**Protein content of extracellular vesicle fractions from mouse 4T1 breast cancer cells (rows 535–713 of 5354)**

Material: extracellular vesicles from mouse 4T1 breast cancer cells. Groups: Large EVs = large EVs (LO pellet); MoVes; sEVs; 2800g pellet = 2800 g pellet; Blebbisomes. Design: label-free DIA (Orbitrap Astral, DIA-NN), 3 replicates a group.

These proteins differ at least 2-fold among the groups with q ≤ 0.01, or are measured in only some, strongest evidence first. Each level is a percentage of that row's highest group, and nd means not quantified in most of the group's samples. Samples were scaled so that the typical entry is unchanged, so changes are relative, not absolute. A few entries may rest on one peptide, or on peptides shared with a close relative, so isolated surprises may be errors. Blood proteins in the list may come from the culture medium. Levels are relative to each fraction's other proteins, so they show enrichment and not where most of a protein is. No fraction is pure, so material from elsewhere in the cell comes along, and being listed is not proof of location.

Membrane-associated progesterone receptor component 2 (Pgrmc2): Large EVs = 32, MoVes = 47, sEVs = 5, 2800g pellet = 100, Blebbisomes = 90; von Willebrand factor A domain-containing protein 8 (Vwa8): Large EVs = 10, MoVes = 22, sEVs = 3, 2800g pellet = 17, Blebbisomes = 100; LEM domain-containing protein 2 (Lemd2): Large EVs = 17, MoVes = 100, sEVs = 3, 2800g pellet = 38, Blebbisomes = 64; Translational activator of cytochrome c oxidase 1 (Taco1): Large EVs = 9, MoVes = 100, sEVs = 2, 2800g pellet = 19, Blebbisomes = 83; Collagen alpha-1(XII) chain (Col12a1): Large EVs = 3, MoVes = 41, sEVs = 100, 2800g pellet = 6, Blebbisomes = 17; 3-beta-hydroxysteroid-Delta(8),Delta(7)-isomerase (Ebp): Large EVs = 30, MoVes = 98, sEVs = 3, 2800g pellet = 100, Blebbisomes = 60; Large ribosomal subunit protein uL23 (Rpl23a): Large EVs = 44, MoVes = 3, sEVs = 31, 2800g pellet = 100, Blebbisomes = 8; U1 small nuclear ribonucleoprotein 70 kDa (Snrnp70): Large EVs = 100, MoVes = 4, sEVs = 74, 2800g pellet = 84, Blebbisomes = 15; Isobutyryl-CoA dehydrogenase, mitochondrial (Acad8): Large EVs = 17, MoVes = 42, sEVs = 3, 2800g pellet = 57, Blebbisomes = 100; Mammalian ependymin-related protein 1 (Epdr1): Large EVs = 6, MoVes = 100, sEVs = 5, 2800g pellet = 20, Blebbisomes = 17; Alpha-actinin-4 (Actn4): Large EVs = 75, MoVes = 78, sEVs = 7, 2800g pellet = 67, Blebbisomes = 100; Pre-mRNA-processing factor 19 (Prpf19): Large EVs = 47, MoVes = 5, sEVs = 100, 2800g pellet = 33, Blebbisomes = 19; Fibroblast growth factor-binding protein 1 (Fgfbp1): Large EVs = 8, MoVes = 13, sEVs = 100, 2800g pellet = 30, Blebbisomes = 2; N-acetylgalactosaminyltransferase 7 (Galnt7): Large EVs = 13, MoVes = 100, sEVs = 6, 2800g pellet = 46, Blebbisomes = 14; Large ribosomal subunit protein mL64 (Gadd45gip1): Large EVs = 4, MoVes = 100, sEVs = nd, 2800g pellet = 18, Blebbisomes = 36; Lysophosphatidylserine lipase ABHD12 (Abhd12): Large EVs = 26, MoVes = 100, sEVs = 4, 2800g pellet = 86, Blebbisomes = 61.
Serine palmitoyltransferase 2 (Sptlc2): Large EVs = 29, MoVes = 100, sEVs = 4, 2800g pellet = 98, Blebbisomes = 80; Multifunctional protein CAD (Cad): Large EVs = 35, MoVes = 2, sEVs = 100, 2800g pellet = 8, Blebbisomes = 28; Programmed cell death protein 6 (Pdcd6): Large EVs = 32, MoVes = 6, sEVs = 100, 2800g pellet = 51, Blebbisomes = 5; Vacuolar protein-sorting-associated protein 25 (Vps25): Large EVs = 9, MoVes = 4, sEVs = 100, 2800g pellet = 8, Blebbisomes = 7; Bifunctional heparan sulfate N-deacetylase/N-sulfotransferase 1 (Ndst1): Large EVs = 5, MoVes = 100, sEVs = 4, 2800g pellet = 17, Blebbisomes = 9; ATP synthase F(0) complex subunit e, mitochondrial (Atp5me): Large EVs = 16, MoVes = 44, sEVs = 1, 2800g pellet = 100, Blebbisomes = 79; Eukaryotic translation initiation factor 3 subunit L (Eif3l): Large EVs = 46, MoVes = 5, sEVs = 48, 2800g pellet = 100, Blebbisomes = 32; Tropomyosin alpha-1 chain (Tpm1): Large EVs = 58, MoVes = 100, sEVs = 5, 2800g pellet = 60, Blebbisomes = 91; Membrane-associated progesterone receptor component 1 (Pgrmc1): Large EVs = 31, MoVes = 57, sEVs = 5, 2800g pellet = 91, Blebbisomes = 100; Transmembrane anterior posterior transformation protein 1 (Tapt1): Large EVs = 27, MoVes = 19, sEVs = 2, 2800g pellet = 100, Blebbisomes = 60; Neutral ceramidase (Asah2): Large EVs = 10, MoVes = 68, sEVs = 100, 2800g pellet = 19, Blebbisomes = 5; Histone H2AX (H2ax): Large EVs = 27, MoVes = 3, sEVs = 79, 2800g pellet = 61, Blebbisomes = 100; Serine protease HTRA2, mitochondrial (Htra2): Large EVs = 10, MoVes = 41, sEVs = 4, 2800g pellet = 13, Blebbisomes = 100; Catenin delta-1 (Ctnnd1): Large EVs = 34, MoVes = 35, sEVs = 100, 2800g pellet = 7, Blebbisomes = 53; Mitochondrial fission factor (Mff): Large EVs = 13, MoVes = 62, sEVs = 3, 2800g pellet = 59, Blebbisomes = 100; Small ribosomal subunit protein uS2m (Mrps2): Large EVs = 6, MoVes = 100, sEVs = 3, 2800g pellet = 19, Blebbisomes = 63.
DnaJ homolog subfamily B member 11 (Dnajb11): Large EVs = 14, MoVes = 100, sEVs = 5, 2800g pellet = 32, Blebbisomes = 38; Propionyl-CoA carboxylase alpha chain, mitochondrial (Pcca): Large EVs = 10, MoVes = 100, sEVs = 1, 2800g pellet = 47, Blebbisomes = 50; Endoplasmic reticulum transmembrane helix translocase (Atp13a1): Large EVs = 24, MoVes = 27, sEVs = 3, 2800g pellet = 42, Blebbisomes = 100; Succinate dehydrogenase [ubiquinone] cytochrome b small subunit, mitochondrial (Sdhd): Large EVs = 15, MoVes = 70, sEVs = <1, 2800g pellet = 78, Blebbisomes = 100; Saccharopine dehydrogenase-like oxidoreductase (Sccpdh): Large EVs = 22, MoVes = 40, sEVs = 4, 2800g pellet = 100, Blebbisomes = 75; Lysosomal phospholipase A and acyltransferase (Pla2g15): Large EVs = 6, MoVes = 100, sEVs = 3, 2800g pellet = 12, Blebbisomes = 23; Large ribosomal subunit protein bL9m (Mrpl9): Large EVs = 2, MoVes = 100, sEVs = nd, 2800g pellet = 12, Blebbisomes = 36; Transmembrane protein 33 (Tmem33): Large EVs = 28, MoVes = 44, sEVs = 5, 2800g pellet = 46, Blebbisomes = 100; Small ribosomal subunit protein uS7 (Rps5): Large EVs = 39, MoVes = <1, sEVs = 41, 2800g pellet = 100, Blebbisomes = 8; Golgi-associated plant pathogenesis-related protein 1 (Glipr2): Large EVs = 10, MoVes = 24, sEVs = 100, 2800g pellet = 5, Blebbisomes = 19; Protein arginine methyltransferase NDUFAF7, mitochondrial (Ndufaf7): Large EVs = 12, MoVes = 100, sEVs = 4, 2800g pellet = 25, Blebbisomes = 80; Prosaposin (Psap): Large EVs = 8, MoVes = 100, sEVs = 5, 2800g pellet = 25, Blebbisomes = 12; Phosphatidylglycerophosphatase and protein-tyrosine phosphatase 1 (Ptpmt1): Large EVs = 7, MoVes = 100, sEVs = 5, 2800g pellet = 8, Blebbisomes = 72; Large ribosomal subunit protein uL22 (Rpl17): Large EVs = 72, MoVes = 3, sEVs = 100, 2800g pellet = 90, Blebbisomes = 16; Protein NDRG1 (Ndrg1): Large EVs = 100, MoVes = 6, sEVs = 35, 2800g pellet = 93, Blebbisomes = 20; 1-acyl-sn-glycerol-3-phosphate acyltransferase beta (Agpat2): Large EVs = 32, MoVes = 69, sEVs = 3, 2800g pellet = 100, Blebbisomes = 88.
Serine/arginine-rich splicing factor 3 (Srsf3): Large EVs = 39, MoVes = 3, sEVs = 100, 2800g pellet = 49, Blebbisomes = 21; Mitochondrial coenzyme A diphosphatase NUDT8 (Nudt8): Large EVs = 16, MoVes = 89, sEVs = 2, 2800g pellet = 74, Blebbisomes = 100; Alpha-2-macroglobulin receptor-associated protein (Lrpap1): Large EVs = 8, MoVes = 100, sEVs = 4, 2800g pellet = 22, Blebbisomes = 16; Laminin subunit beta-1 (Lamb1): Large EVs = 8, MoVes = 100, sEVs = 34, 2800g pellet = 20, Blebbisomes = 15; NAD kinase 2, mitochondrial (Nadk2): Large EVs = 12, MoVes = 94, sEVs = 5, 2800g pellet = 42, Blebbisomes = 100; Sterol carrier protein 2 (Scp2): Large EVs = 44, MoVes = 46, sEVs = 4, 2800g pellet = 100, Blebbisomes = 78; ADP-dependent glucokinase (Adpgk): Large EVs = 13, MoVes = 100, sEVs = 7, 2800g pellet = 45, Blebbisomes = 38; Catechol O-methyltransferase domain-containing protein 1 (Comtd1): Large EVs = 17, MoVes = 11, sEVs = 2, 2800g pellet = 67, Blebbisomes = 100; Translocation protein SEC63 homolog (Sec63): Large EVs = 22, MoVes = 19, sEVs = 2, 2800g pellet = 100, Blebbisomes = 52; Beta-mannosidase (Manba): Large EVs = 5, MoVes = 100, sEVs = 5, 2800g pellet = 20, Blebbisomes = 8; Dolichol-phosphate mannosyltransferase subunit 1 (Dpm1): Large EVs = 31, MoVes = 39, sEVs = 3, 2800g pellet = 100, Blebbisomes = 46; Procollagen-lysine,2-oxoglutarate 5-dioxygenase 2 (Plod2): Large EVs = 6, MoVes = 100, sEVs = 15, 2800g pellet = 18, Blebbisomes = 20; Tumor necrosis factor receptor superfamily member 5 (Cd40): Large EVs = 9, MoVes = 100, sEVs = 4, 2800g pellet = 17, Blebbisomes = 12; N-acetylgalactosamine-6-sulfatase (Galns): Large EVs = 6, MoVes = 100, sEVs = 3, 2800g pellet = 16, Blebbisomes = 5; N-acetylglucosamine-1-phosphodiester alpha-N-acetylglucosaminidase (Nagpa): Large EVs = 5, MoVes = 100, sEVs = 3, 2800g pellet = 14, Blebbisomes = 6; Tripeptidyl-peptidase 2 (Tpp2): Large EVs = 33, MoVes = 6, sEVs = 100, 2800g pellet = 55, Blebbisomes = 16.
Large ribosomal subunit protein eL24 (Rpl24): Large EVs = 100, MoVes = 3, sEVs = 62, 2800g pellet = 89, Blebbisomes = 25; Mitochondrial assembly of ribosomal large subunit protein 1 (Malsu1): Large EVs = 5, MoVes = 100, sEVs = 3, 2800g pellet = 15, Blebbisomes = 68; Small ribosomal subunit protein eS17 (Rps17): Large EVs = 39, MoVes = 3, sEVs = 41, 2800g pellet = 100, Blebbisomes = 10; Very-long-chain enoyl-CoA reductase (Tecr): Large EVs = 38, MoVes = 32, sEVs = 4, 2800g pellet = 54, Blebbisomes = 100; Acid sphingomyelinase-like phosphodiesterase 3b (Smpdl3b): Large EVs = 19, MoVes = 100, sEVs = 21, 2800g pellet = 16, Blebbisomes = 7; Transmembrane protein 40 (Tmem40): Large EVs = 44, MoVes = 44, sEVs = 2, 2800g pellet = 100, Blebbisomes = 71; SERPINE1 mRNA-binding protein 1 (Serbp1): Large EVs = 66, MoVes = 5, sEVs = 17, 2800g pellet = 100, Blebbisomes = 25; Golgi apparatus protein 1 (Glg1): Large EVs = 9, MoVes = 100, sEVs = 8, 2800g pellet = 50, Blebbisomes = 12; Probable glutathione peroxidase 8 (Gpx8): Large EVs = 6, MoVes = 100, sEVs = 3, 2800g pellet = 14, Blebbisomes = 66; Myosin regulatory light chain 12B (Myl12b): Large EVs = 74, MoVes = 12, sEVs = 9, 2800g pellet = 100, Blebbisomes = 89; 26S proteasome regulatory subunit 7 (Psmc2): Large EVs = 68, MoVes = 4, sEVs = 100, 2800g pellet = 40, Blebbisomes = 53; Protein shisa-4 (Shisa4): Large EVs = 4, MoVes = 61, sEVs = 100, 2800g pellet = 29, Blebbisomes = 7; Serum paraoxonase/arylesterase 2 (Pon2): Large EVs = 28, MoVes = 100, sEVs = 5, 2800g pellet = 94, Blebbisomes = 53; Hypoxia up-regulated protein 1 (Hyou1): Large EVs = 13, MoVes = 100, sEVs = 7, 2800g pellet = 20, Blebbisomes = 34; 26S proteasome non-ATPase regulatory subunit 11 (Psmd11): Large EVs = 67, MoVes = 7, sEVs = 100, 2800g pellet = 70, Blebbisomes = 54; GPI-anchor transamidase component PIGS (Pigs): Large EVs = 22, MoVes = 100, sEVs = 3, 2800g pellet = 79, Blebbisomes = 63.
Dihydroxyacetone phosphate acyltransferase (Gnpat): Large EVs = 26, MoVes = 38, sEVs = 2, 2800g pellet = 100, Blebbisomes = 42; 1-phosphatidylinositol 4,5-bisphosphate phosphodiesterase eta-1 (Plch1): Large EVs = 10, MoVes = 100, sEVs = 3, 2800g pellet = 18, Blebbisomes = 22; ORM1-like protein 3 (Ormdl3): Large EVs = 27, MoVes = 73, sEVs = 4, 2800g pellet = 95, Blebbisomes = 100; Copine-8 (Cpne8): Large EVs = 12, MoVes = 13, sEVs = 100, 2800g pellet = 12, Blebbisomes = 5; Endoplasmic reticulum junction formation protein lunapark (Lnpk): Large EVs = 22, MoVes = 3, sEVs = 3, 2800g pellet = 100, Blebbisomes = 17; N(4)-(beta-N-acetylglucosaminyl)-L-asparaginase (Aga): Large EVs = 4, MoVes = 100, sEVs = 3, 2800g pellet = 14, Blebbisomes = 6; Annexin A11 (Anxa11): Large EVs = 67, MoVes = 8, sEVs = 100, 2800g pellet = 59, Blebbisomes = 9; Dynamin-like GTPase OPA1, mitochondrial (Opa1): Large EVs = 26, MoVes = 7, sEVs = 7, 2800g pellet = 25, Blebbisomes = 100; Protein OS-9 (Os9): Large EVs = 33, MoVes = 89, sEVs = 4, 2800g pellet = 100, Blebbisomes = 39; Major facilitator superfamily domain-containing protein 10 (Mfsd10): Large EVs = 33, MoVes = 42, sEVs = 4, 2800g pellet = 100, Blebbisomes = 55; Succinate dehydrogenase assembly factor 2, mitochondrial (Sdhaf2): Large EVs = 2, MoVes = 100, sEVs = nd, 2800g pellet = 13, Blebbisomes = 68; Methionine--tRNA ligase, mitochondrial (Mars2): Large EVs = 8, MoVes = 69, sEVs = 4, 2800g pellet = 23, Blebbisomes = 100; Alpha-1,2-mannosyltransferase ALG9 (Alg9): Large EVs = 26, MoVes = 73, sEVs = 2, 2800g pellet = 100, Blebbisomes = 61; Cystatin-C (Cst3): Large EVs = 10, MoVes = 100, sEVs = 4, 2800g pellet = 41, Blebbisomes = 13; Serine/arginine-rich splicing factor 7 (Srsf7): Large EVs = 37, MoVes = 4, sEVs = 100, 2800g pellet = 57, Blebbisomes = 19; Iron-sulfur cluster assembly 1 homolog, mitochondrial (Isca1): Large EVs = 2, MoVes = 100, sEVs = nd, 2800g pellet = 7, Blebbisomes = 62.
Multiple inositol polyphosphate phosphatase 1 (Minpp1): Large EVs = 5, MoVes = 100, sEVs = 2, 2800g pellet = 11, Blebbisomes = 15; Large ribosomal subunit protein mL50 (Mrpl50): Large EVs = 4, MoVes = 100, sEVs = <1, 2800g pellet = 20, Blebbisomes = 72; Oxygen-dependent coproporphyrinogen-III oxidase, mitochondrial (Cpox): Large EVs = 14, MoVes = 100, sEVs = 6, 2800g pellet = 23, Blebbisomes = 68; ER degradation-enhancing alpha-mannosidase-like protein 3 (Edem3): Large EVs = 9, MoVes = 100, sEVs = 3, 2800g pellet = 15, Blebbisomes = 18; Small ribosomal subunit protein eS12 (Rps12): Large EVs = 56, MoVes = 3, sEVs = 29, 2800g pellet = 100, Blebbisomes = 29; Ubiquinol-cytochrome c reductase complex assembly factor 4 (Uqcc4): Large EVs = 11, MoVes = 100, sEVs = 1, 2800g pellet = 35, Blebbisomes = 77; Sphingosine-1-phosphate lyase 1 (Sgpl1): Large EVs = 44, MoVes = 21, sEVs = 5, 2800g pellet = 100, Blebbisomes = 82; Large ribosomal subunit protein uL23m (Mrpl23): Large EVs = 5, MoVes = 100, sEVs = 2, 2800g pellet = 15, Blebbisomes = 76; Cytosol aminopeptidase (Lap3): Large EVs = 20, MoVes = 100, sEVs = 7, 2800g pellet = 40, Blebbisomes = 55; DNA-directed RNA polymerase, mitochondrial (Polrmt): Large EVs = 3, MoVes = 100, sEVs = 27, 2800g pellet = 7, Blebbisomes = 46; Heparan sulfate 2-O-sulfotransferase 1 (Hs2st1): Large EVs = 6, MoVes = 100, sEVs = 5, 2800g pellet = 36, Blebbisomes = 8; Histone H1.0 (H1-0): Large EVs = 18, MoVes = nd, sEVs = 100, 2800g pellet = 42, Blebbisomes = 2; Polypeptide N-acetylgalactosaminyltransferase 3 (Galnt3): Large EVs = 14, MoVes = 100, sEVs = 8, 2800g pellet = 57, Blebbisomes = 14; Very long chain fatty acid elongase 7 (Elovl7): Large EVs = 21, MoVes = 88, sEVs = 2, 2800g pellet = 36, Blebbisomes = 100; Isoleucine--tRNA ligase, cytoplasmic (Iars1): Large EVs = 99, MoVes = 3, sEVs = 100, 2800g pellet = 77, Blebbisomes = 40; Mitochondrial import inner membrane translocase subunit Tim8 A (Timm8a1): Large EVs = 21, MoVes = 34, sEVs = 3, 2800g pellet = 36, Blebbisomes = 100.
Endoplasmic reticulum resident protein 44 (Erp44): Large EVs = 12, MoVes = 100, sEVs = 6, 2800g pellet = 25, Blebbisomes = 17; Torsin-1A-interacting protein 2 (Tor1aip2): Large EVs = 17, MoVes = 100, sEVs = 5, 2800g pellet = 66, Blebbisomes = 47; Tapasin (Tapbp): Large EVs = 39, MoVes = 67, sEVs = 6, 2800g pellet = 100, Blebbisomes = 76; Transmembrane emp24 domain-containing protein 5 (Tmed5): Large EVs = 26, MoVes = 90, sEVs = 7, 2800g pellet = 100, Blebbisomes = 34; Ephrin type-A receptor 2 (Epha2): Large EVs = 15, MoVes = 56, sEVs = 100, 2800g pellet = 6, Blebbisomes = 37; Thiosulfate sulfurtransferase (Tst): Large EVs = 8, MoVes = 100, sEVs = 5, 2800g pellet = 15, Blebbisomes = 59; Dihydrolipoyllysine-residue acetyltransferase component of pyruvate dehydrogenase complex, mitochondrial (Dlat): Large EVs = 16, MoVes = 100, sEVs = 5, 2800g pellet = 56, Blebbisomes = 87; SUN domain-containing protein 2 (Sun2): Large EVs = 12, MoVes = 100, sEVs = 4, 2800g pellet = 25, Blebbisomes = 34; ATP synthase mitochondrial F1 complex assembly factor 2 (Atpaf2): Large EVs = 9, MoVes = 27, sEVs = 2, 2800g pellet = 22, Blebbisomes = 100; Large ribosomal subunit protein mL45 (Mrpl45): Large EVs = 5, MoVes = 100, sEVs = 2, 2800g pellet = 13, Blebbisomes = 67; Anoctamin-10 (Ano10): Large EVs = 31, MoVes = 40, sEVs = 5, 2800g pellet = 100, Blebbisomes = 71; Eukaryotic translation initiation factor 2 subunit 3, X-linked (Eif2s3x): Large EVs = 51, MoVes = 6, sEVs = 22, 2800g pellet = 100, Blebbisomes = 27; Epoxide hydrolase 1 (Ephx1): Large EVs = 37, MoVes = 24, sEVs = 5, 2800g pellet = 100, Blebbisomes = 16; GDP-fucose protein O-fucosyltransferase 2 (Pofut2): Large EVs = 7, MoVes = 100, sEVs = 5, 2800g pellet = 10, Blebbisomes = 21; Alpha-1,6-mannosyl-glycoprotein 2-beta-N-acetylglucosaminyltransferase (Mgat2): Large EVs = 16, MoVes = 100, sEVs = 8, 2800g pellet = 53, Blebbisomes = 18; Histone deacetylase 1 (Hdac1): Large EVs = 39, MoVes = 3, sEVs = 100, 2800g pellet = 32, Blebbisomes = 26.
PRA1 family protein 3 (Arl6ip5): Large EVs = 25, MoVes = 1, sEVs = 7, 2800g pellet = 100, Blebbisomes = 23; Prostasin (Prss8): Large EVs = 25, MoVes = 100, sEVs = 16, 2800g pellet = 46, Blebbisomes = 6; Peptidyl-prolyl cis-trans isomerase F, mitochondrial (Ppif): Large EVs = 3, MoVes = 100, sEVs = nd, 2800g pellet = 10, Blebbisomes = 33; Large ribosomal subunit protein eL20 (Rpl18a): Large EVs = 83, MoVes = 4, sEVs = 100, 2800g pellet = 72, Blebbisomes = 34; Neuronal membrane glycoprotein M6-b (Gpm6b): Large EVs = <1, MoVes = nd, sEVs = 100, 2800g pellet = nd, Blebbisomes = 3; Tyrosine-protein kinase JAK1 (Jak1): Large EVs = 27, MoVes = 33, sEVs = 100, 2800g pellet = 5, Blebbisomes = 35; Xyloside xylosyltransferase 1 (Xxylt1): Large EVs = 12, MoVes = 100, sEVs = 4, 2800g pellet = 43, Blebbisomes = 23; Immunoglobulin superfamily member 3 (Igsf3): Large EVs = 17, MoVes = 28, sEVs = 100, 2800g pellet = 15, Blebbisomes = 6; Protein canopy homolog 4 (Cnpy4): Large EVs = 12, MoVes = 100, sEVs = 3, 2800g pellet = 27, Blebbisomes = 27; Small ribosomal subunit protein uS12 (Rps23): Large EVs = 87, MoVes = 2, sEVs = 92, 2800g pellet = 100, Blebbisomes = 18; Large ribosomal subunit protein mL46 (Mrpl46): Large EVs = 3, MoVes = 100, sEVs = nd, 2800g pellet = 9, Blebbisomes = 51; Protein C-mannosyl-transferase DPY19L1 (Dpy19l1): Large EVs = 14, MoVes = 100, sEVs = 5, 2800g pellet = 48, Blebbisomes = 79; Collagen alpha-2(IV) chain (Col4a2): Large EVs = 43, MoVes = 100, sEVs = 22, 2800g pellet = 7, Blebbisomes = 8; Vacuolar-sorting protein SNF8 (Snf8): Large EVs = 8, MoVes = 4, sEVs = 100, 2800g pellet = 7, Blebbisomes = 6; Palmitoyl-protein thioesterase 1 (Ppt1): Large EVs = 4, MoVes = 100, sEVs = 4, 2800g pellet = 13, Blebbisomes = 17; Prenylcysteine oxidase 1 (Pcyox1): Large EVs = 22, MoVes = 100, sEVs = 6, 2800g pellet = 84, Blebbisomes = 32.
B-cell receptor-associated protein 29 (Bcap29): Large EVs = 38, MoVes = 46, sEVs = 4, 2800g pellet = 100, Blebbisomes = 46; Reticulocalbin-1 (Rcn1): Large EVs = 13, MoVes = 100, sEVs = 5, 2800g pellet = 28, Blebbisomes = 45; Thioredoxin-related transmembrane protein 4 (Tmx4): Large EVs = 15, MoVes = 100, sEVs = 3, 2800g pellet = 45, Blebbisomes = 29; Peroxiredoxin-like 2A (Prxl2a): Large EVs = 42, MoVes = 33, sEVs = 7, 2800g pellet = 100, Blebbisomes = 63; Endoplasmic reticulum membrane protein complex subunit 7 (Emc7): Large EVs = 22, MoVes = 97, sEVs = 3, 2800g pellet = 75, Blebbisomes = 100; Lysosomal Pro-X carboxypeptidase (Prcp): Large EVs = 4, MoVes = 100, sEVs = 5, 2800g pellet = 15, Blebbisomes = 18; Acyl-coenzyme A thioesterase 2, mitochondrial (Acot2): Large EVs = 14, MoVes = 100, sEVs = 3, 2800g pellet = 40, Blebbisomes = 59; Peroxisomal membrane protein 11B (Pex11b): Large EVs = 28, MoVes = 13, sEVs = 3, 2800g pellet = 100, Blebbisomes = 48; Torsin-1A-interacting protein 1 (Tor1aip1): Large EVs = 26, MoVes = 100, sEVs = 7, 2800g pellet = 74, Blebbisomes = 75; DnaJ homolog subfamily C member 15 (Dnajc15): Large EVs = 1, MoVes = 100, sEVs = nd, 2800g pellet = 6, Blebbisomes = 30; DnaJ homolog subfamily B member 12 (Dnajb12): Large EVs = 13, MoVes = 100, sEVs = 3, 2800g pellet = 23, Blebbisomes = 76; Disintegrin and metalloproteinase domain-containing protein 15 (Adam15): Large EVs = 4, MoVes = 100, sEVs = 17, 2800g pellet = 11, Blebbisomes = 17; Formin-like protein 2 (Fmnl2): Large EVs = 11, MoVes = 8, sEVs = 100, 2800g pellet = 7, Blebbisomes = 5; Transmembrane protein 256 (Tmem256): Large EVs = 28, MoVes = 97, sEVs = 4, 2800g pellet = 80, Blebbisomes = 100; Phenylalanine--tRNA ligase beta subunit (Farsb): Large EVs = 69, MoVes = 4, sEVs = 36, 2800g pellet = 100, Blebbisomes = 24; GTP-binding nuclear protein Ran (Ran): Large EVs = 80, MoVes = 8, sEVs = 100, 2800g pellet = 44, Blebbisomes = 29.
Myelin protein zero-like protein 2 (Mpzl2): Large EVs = 6, MoVes = 100, sEVs = 21, 2800g pellet = 8, Blebbisomes = 11; EH domain-containing protein 1 (Ehd1): Large EVs = 20, MoVes = 12, sEVs = 100, 2800g pellet = 9, Blebbisomes = 15; Annexin A6 (Anxa6): Large EVs = 89, MoVes = 11, sEVs = 100, 2800g pellet = 78, Blebbisomes = 11; 26S proteasome non-ATPase regulatory subunit 8 (Psmd8): Large EVs = 47, MoVes = 6, sEVs = 18, 2800g pellet = 100, Blebbisomes = 32; Dolichol-phosphate mannosyltransferase subunit 3 (Dpm3): Large EVs = 28, MoVes = 73, sEVs = 4, 2800g pellet = 100, Blebbisomes = 73; ATP-dependent zinc metalloprotease YME1L1 (Yme1l1): Large EVs = 10, MoVes = 67, sEVs = 2, 2800g pellet = 27, Blebbisomes = 100; Protein sel-1 homolog 1 (Sel1l): Large EVs = 26, MoVes = 100, sEVs = 2, 2800g pellet = 72, Blebbisomes = 57; Polypeptide N-acetylgalactosaminyltransferase 1 (Galnt1): Large EVs = 10, MoVes = 100, sEVs = 8, 2800g pellet = 59, Blebbisomes = 11; 3-ketoacyl-CoA thiolase A, peroxisomal (Acaa1a): Large EVs = 50, MoVes = 30, sEVs = 4, 2800g pellet = 100, Blebbisomes = 66; Serine/threonine-protein phosphatase PGAM5, mitochondrial (Pgam5): Large EVs = 13, MoVes = 17, sEVs = 3, 2800g pellet = 37, Blebbisomes = 100; Lipase maturation factor 1 (Lmf1): Large EVs = 24, MoVes = 100, sEVs = 6, 2800g pellet = 81, Blebbisomes = 47; Protein disulfide isomerase Creld2 (Creld2): Large EVs = 3, MoVes = 100, sEVs = nd, 2800g pellet = 4, Blebbisomes = 10; Fatty-acid amide hydrolase 1 (Faah): Large EVs = 28, MoVes = 33, sEVs = 2, 2800g pellet = 100, Blebbisomes = 50; CTP synthase 1 (Ctps1): Large EVs = 100, MoVes = 8, sEVs = 86, 2800g pellet = 56, Blebbisomes = 60; Bifunctional methylenetetrahydrofolate dehydrogenase/cyclohydrolase, mitochondrial (Mthfd2): Large EVs = 3, MoVes = 100, sEVs = <1, 2800g pellet = 6, Blebbisomes = 92; Large ribosomal subunit protein mL53 (Mrpl53): Large EVs = 5, MoVes = 94, sEVs = nd, 2800g pellet = 12, Blebbisomes = 100.
Prostaglandin G/H synthase 2 (Ptgs2): Large EVs = 12, MoVes = 100, sEVs = 8, 2800g pellet = 24, Blebbisomes = 45; ATP-dependent RNA helicase DDX39A (Ddx39a): Large EVs = 100, MoVes = 6, sEVs = 87, 2800g pellet = 52, Blebbisomes = 52; Integrin alpha-IIb (Itga2b): Large EVs = 31, MoVes = 2, sEVs = 100, 2800g pellet = 3, Blebbisomes = nd.